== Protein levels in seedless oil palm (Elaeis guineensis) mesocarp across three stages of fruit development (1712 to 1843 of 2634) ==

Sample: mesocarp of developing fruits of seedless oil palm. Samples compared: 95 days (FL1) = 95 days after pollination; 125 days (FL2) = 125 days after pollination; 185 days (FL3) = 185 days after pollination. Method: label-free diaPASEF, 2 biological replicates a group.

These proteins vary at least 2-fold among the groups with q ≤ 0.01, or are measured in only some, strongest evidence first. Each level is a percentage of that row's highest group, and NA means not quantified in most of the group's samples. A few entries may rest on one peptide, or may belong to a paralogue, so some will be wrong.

gene_or_accession,protein,95 days (FL1),125 days (FL2),185 days (FL3)
ncbi_105056520,XP_010937040.1 uncharacterized protein LOC105056520,71,35,100
ncbi_105055608,XP_010935788.1 puromycin-sensitive aminopeptidase isoform X1,41,60,100
ncbi_105050674,XP_010929089.2 protein FLX-like 2,100,68,38
ncbi_105047281,XP_010924442.1 hexokinase-2 isoform X1,39,32,100
ncbi_105034479,XP_010907964.1 putative phosphatidylglycerol/phosphatidylinositol transfer protein DDB_G0282179,100,63,44
ncbi_105058598,"XP_010939869.1 3-oxoacyl-[acyl-carrier-protein] synthase II, chloroplastic isoform X1",NA,33,100
ncbi_105040195,XP_010914922.1 early nodulin-93,100,37,51
ncbi_114912642,"XP_029119354.1 probable glucan 1,3-beta-glucosidase A",100,36,96
ncbi_105035756,XP_019702988.1 LOW QUALITY PROTEIN: AT-hook motif nuclear-localized protein 9-like,NA,100,31
ncbi_105038608,XP_010912767.1 protein FAM136A,100,68,44
ncbi_105061192,"XP_010943467.1 aconitate hydratase, cytoplasmic",42,62,100
ncbi_105054909,XP_010934852.1 methionine adenosyltransferase 2 subunit beta isoform X1,32,38,100
ncbi_105059758,XP_010941487.1 ATP-citrate synthase alpha chain protein 3,47,44,100
ncbi_105038041,XP_010912028.1 40S ribosomal protein S10-1,100,90,44
ncbi_105033871,"XP_010907135.1 acyl carrier protein 2, mitochondrial",100,74,44
ncbi_105058438,XP_010939682.1 uncharacterized protein LOC105058438 isoform X1,37,40,100
ncbi_105034473,XP_010907958.1 uncharacterized protein LOC105034473 isoform X1,63,100,34
ncbi_105057613,XP_019710184.1 protein LONG AFTER FAR-RED 3 isoform X1,63,100,39
ncbi_105048090,"XP_029121305.1 citrate synthase, glyoxysomal isoform X1",36,44,100
ncbi_105044459,"XP_010920671.1 organelle RRM domain-containing protein 2, mitochondrial",100,89,37
ncbi_105039587,XP_010914081.1 probable cyclic nucleotide-gated ion channel 14,100,49,36
ncbi_105052123,XP_010931135.1 uncharacterized protein LOC105052123,33,79,100
ncbi_105044366,XP_029120219.1 pumilio homolog 1 isoform X1,56,38,100
ncbi_105048915,XP_010926705.2 LOW QUALITY PROTEIN: sulfite oxidase,34,67,100
ncbi_109506510,XP_019709934.1 probable beta-D-xylosidase 7,48,42,100
ncbi_105039783,XP_010914351.1 probable LRR receptor-like serine/threonine-protein kinase RKF3,100,42,33
ncbi_105058308,"XP_010939484.1 ATP-dependent zinc metalloprotease FTSH 6, chloroplastic",100,87,33
ncbi_105048760,XP_010926505.1 leucine-rich repeat extensin-like protein 5,100,82,38
ncbi_105035506,XP_010909381.1 uncharacterized protein LOC105035506,41,59,100
ncbi_105034199,XP_010907555.1 ankycorbin-like,36,100,89
ncbi_105039460,"XP_010913914.2 linoleate 13S-lipoxygenase 2-1, chloroplastic",100,76,44
ncbi_105042301,XP_010917747.1 protein OBERON 1,33,100,54
ncbi_105045761,XP_010922450.1 serine/arginine-rich splicing factor RS2Z33 isoform X1,86,100,37
ncbi_105047242,"XP_010924377.1 thioredoxin-like protein CITRX, chloroplastic",100,99,40
ncbi_105055254,XP_010935327.1 11S globulin seed storage protein 2,100,45,51
ncbi_105056709,XP_010937317.1 sm-like protein LSM1B,100,66,37
ncbi_105039723,XP_010914289.1 vacuolar-sorting receptor 6,38,100,59
ncbi_105060694,"XP_010942803.1 glucose-6-phosphate isomerase, cytosolic 1",44,66,100
ncbi_105033325,"XP_010906376.1 external alternative NAD(P)H-ubiquinone oxidoreductase B2, mitochondrial isoform X1",54,32,100
ncbi_105053612,XP_010933163.1 uncharacterized protein LOC105053612,41,78,100
ncbi_105050560,XP_010928939.1 mitochondrial uncoupling protein 1 isoform X1,62,42,100
ncbi_105034183,XP_010907538.1 ferredoxin-A,100,36,NA
ncbi_105046733,XP_019706705.1 ABC transporter I family member 10 isoform X1,NA,33,100
ncbi_105037371,XP_010911346.1 hydroxyacylglutathione hydrolase cytoplasmic,100,93,44
ncbi_105048694,"XP_010926402.1 methylcrotonoyl-CoA carboxylase beta chain, mitochondrial isoform X1",30,57,100
ncbi_105037261,XP_010911251.1 uncharacterized protein LOC105037261,38,100,51
ncbi_105044673,"XP_010920953.1 50S ribosomal protein L10, chloroplastic",100,51,40
ncbi_105045824,XP_029120619.1 probable ubiquitin-conjugating enzyme E2 C isoform X1,NA,40,100
ncbi_105044047,"XP_010920129.1 probable L-ascorbate peroxidase 4, peroxisomal isoform X1",54,100,39
ncbi_105055782,XP_010936072.1 protein ILITYHIA,40,48,100
ncbi_109506279,XP_019708399.1 ras-related protein RABC1 isoform X1,47,36,100
ncbi_105058239,"XP_010939420.1 protein DCL homolog, chloroplastic",31,58,100
ncbi_105056430,"XP_010936926.1 copper-transporting ATPase PAA2, chloroplastic",NA,40,100
ncbi_105053479,XP_010932965.1 protein STRICTOSIDINE SYNTHASE-LIKE 3,65,41,100
ncbi_105040430,XP_010915246.1 translation machinery-associated protein 22,100,80,43
ncbi_105034899,"XP_010908520.1 protein SLOW GREEN 1, chloroplastic",45,49,100
ncbi_105034841,XP_010908450.1 salicylic acid-binding protein 2 isoform X1,96,100,43
ncbi_105044947,XP_010921355.2 probable protein phosphatase 2C 47,NA,39,100
ncbi_105061160,"XP_010943422.1 uncharacterized protein At1g32220, chloroplastic",40,59,100
ncbi_105043706,XP_010919668.1 uncharacterized Rho GTPase-activating protein At5g61530,34,56,100
ncbi_105044842,XP_010921175.1 uncharacterized protein LOC105044842 isoform X1,86,30,100
ncbi_105059087,XP_010940561.1 protein SRC2,63,100,43
ncbi_105061083,XP_010943338.1 flavonol 3-O-glucosyltransferase UGT89B1-like,NA,34,100
ncbi_105058008,XP_010939062.1 eukaryotic translation initiation factor 5A,100,56,45
ncbi_105048551,XP_010926197.1 aspartic proteinase oryzasin-1 isoform X1,31,69,100
ncbi_105034695,XP_010908244.1 probable WRKY transcription factor 4 isoform X1,100,40,36
ncbi_105040400,XP_010915207.1 uncharacterized protein LOC105040400,NA,33,100
ncbi_105048548,XP_010926189.1 uncharacterized protein LOC105048548,42,32,100
ncbi_105041602,XP_010916848.1 14-3-3 protein 7 isoform X1,100,93,36
ncbi_105041928,XP_010917299.1 14-3-3-like protein,43,95,100
ncbi_105040386,XP_010915190.1 hexokinase-2,40,47,100
ncbi_105035702,"XP_010909657.1 glycine-rich RNA-binding protein 4, mitochondrial isoform X1",100,79,44
ncbi_105050127,XP_010928322.1 protein SMG7,100,64,43
ncbi_105040792,"XP_010915789.1 3-methyl-2-oxobutanoate hydroxymethyltransferase 1, mitochondrial",30,33,100
ncbi_105047736,XP_029121163.1 leucine-rich repeat extensin-like protein 4,92,100,42
ncbi_105034815,XP_010908414.1 monocopper oxidase-like protein SKU5,100,45,40
ncbi_105036806,XP_010910845.1 transmembrane 9 superfamily member 1,33,58,100
ncbi_105049775,XP_010927821.1 60S ribosomal protein L3 isoform X1,43,55,100
ncbi_105057765,XP_010938757.1 probable glutathione peroxidase 5,100,52,45
ncbi_105049242,XP_010927122.1 leucine-rich repeat extensin-like protein 2,100,97,41
ncbi_105052599,XP_010931759.1 GTP-binding protein SAR1A,45,60,100
ncbi_105046138,XP_010922963.1 inositol phosphorylceramide glucuronosyltransferase 1,41,80,100
ncbi_105050624,"XP_010929014.1 sufE-like protein 1, chloroplastic/mitochondrial",45,100,68
ncbi_105034717,"XP_010908274.1 adenylosuccinate synthetase, chloroplastic",37,43,100
ncbi_105056980,XP_019710355.1 histone H2B,100,38,48
ncbi_105039819,"XP_010914405.1 bifunctional 3-dehydroquinate dehydratase/shikimate dehydrogenase, chloroplastic",53,39,100
ncbi_105049873,XP_010927952.1 probable protein phosphatase 2C 11,37,100,60
ncbi_105043541,XP_010919420.2 probable inactive leucine-rich repeat receptor kinase XIAO,100,37,NA
ncbi_105048512,XP_010926132.1 ubiquitin receptor RAD23d isoform X1,100,78,44
ncbi_105038414,XP_010912526.1 patellin-3,100,71,37
ncbi_105046703,XP_010923669.1 cationic amino acid transporter 1,NA,36,100
ncbi_12079473,YP_006073112.1 ribulose bisophosphate carboxylase,45,56,100
ncbi_105045288,,100,73,37
ncbi_105056389,"XP_010936870.1 anthranilate synthase beta subunit 2, chloroplastic",45,92,100
ncbi_105047509,XP_010924753.1 BURP domain-containing protein 3,85,34,100
ncbi_105058198,"XP_010939357.1 probable zinc metallopeptidase EGY3, chloroplastic",100,37,NA
ncbi_105034793,XP_029117556.1 L-ascorbate oxidase homolog,NA,37,100
ncbi_105059897,XP_010941698.1 haloacid dehalogenase-like hydrolase domain-containing protein 3,63,37,100
ncbi_105060540,"XP_010942603.1 acetyl-CoA acetyltransferase, cytosolic 1",41,57,100
ncbi_105050486,"XP_010928833.1 linoleate 13S-lipoxygenase 2-1, chloroplastic",40,100,37
ncbi_105038287,XP_029118373.1 uncharacterized protein LOC105038287 isoform X1,100,38,77
ncbi_105054097,XP_010933813.1 serine/arginine-rich splicing factor RS31,34,60,100
ncbi_105056147,XP_010936539.1 alpha-L-fucosidase 2 isoform X1,100,82,45
ncbi_109504923,XP_019701953.1 uncharacterized protein LOC109504923,35,58,100
ncbi_105045739,XP_019706201.1 actin-101 isoform X1,32,67,100
ncbi_105047393,XP_029121635.1 sm-like protein LSM8 isoform X1,100,64,34
ncbi_105044080,"XP_019705398.1 ferredoxin--NADP reductase, leaf isozyme, chloroplastic",100,41,NA
ncbi_105037218,XP_010911210.1 probable aquaporin TIP1-1,100,72,31
ncbi_105044190,XP_010920306.1 eukaryotic translation initiation factor,84,100,33
ncbi_105048677,XP_010926371.1 leucine-rich repeat extensin-like protein 4,37,100,59
ncbi_105040945,XP_010916008.1 uncharacterized protein At4g28440,100,90,40
ncbi_105046224,XP_010923038.1 AP-1 complex subunit mu-2,38,41,100
ncbi_105056672,XP_010937268.1 uncharacterized protein LOC105056672,100,34,NA
ncbi_105059925,XP_010941742.1 histone H2AX,77,42,100
ncbi_105038672,XP_010912851.1 LOW QUALITY PROTEIN: 3-oxoacyl-[acyl-carrier-protein] reductase 4-like,45,100,82
ncbi_109505632,XP_019704716.1 non-specific lipid-transfer protein 2,100,43,NA
ncbi_105057453,XP_010938368.1 LOW QUALITY PROTEIN: sucrose synthase 4,100,46,53
ncbi_105045204,XP_010921684.1 translationally-controlled tumor protein homolog,100,78,44
ncbi_105055927,XP_010936260.1 uncharacterized protein LOC105055927,NA,34,100
ncbi_105051393,XP_010930130.1 adenylate kinase 4,100,81,45
ncbi_105045636,XP_010922289.1 peptidyl-prolyl cis-trans isomerase FKBP20-1,100,66,36
ncbi_105051149,XP_010929760.1 alpha-soluble NSF attachment protein,45,68,100
ncbi_105056327,"XP_010936789.1 phosphoribosylglycinamide formyltransferase, chloroplastic",63,40,100
ncbi_105032146,XP_010904811.1 tubulin gamma-2 chain isoform X1,39,100,78
ncbi_105039912,XP_010914535.1 protein transport protein SEC13 homolog B,34,84,100
ncbi_105038501,"XP_010912626.1 probable inactive ATP-dependent zinc metalloprotease FTSHI 4, chloroplastic",33,44,100
ncbi_105050525,XP_010928887.1 65-kDa microtubule-associated protein 1,100,76,34
ncbi_105055627,XP_010935824.1 uncharacterized protein LOC105055627,100,36,NA
ncbi_105058757,XP_010940092.1 isoflavone reductase-like protein,45,76,100
ncbi_105054856,XP_010934774.1 uncharacterized protein LOC105054856,100,58,37
ncbi_105033206,XP_029117089.1 isoaspartyl peptidase/L-asparaginase 1 isoform X1,76,100,42
ncbi_105058159,XP_010939296.1 uncharacterized protein LOC105058159,100,57,43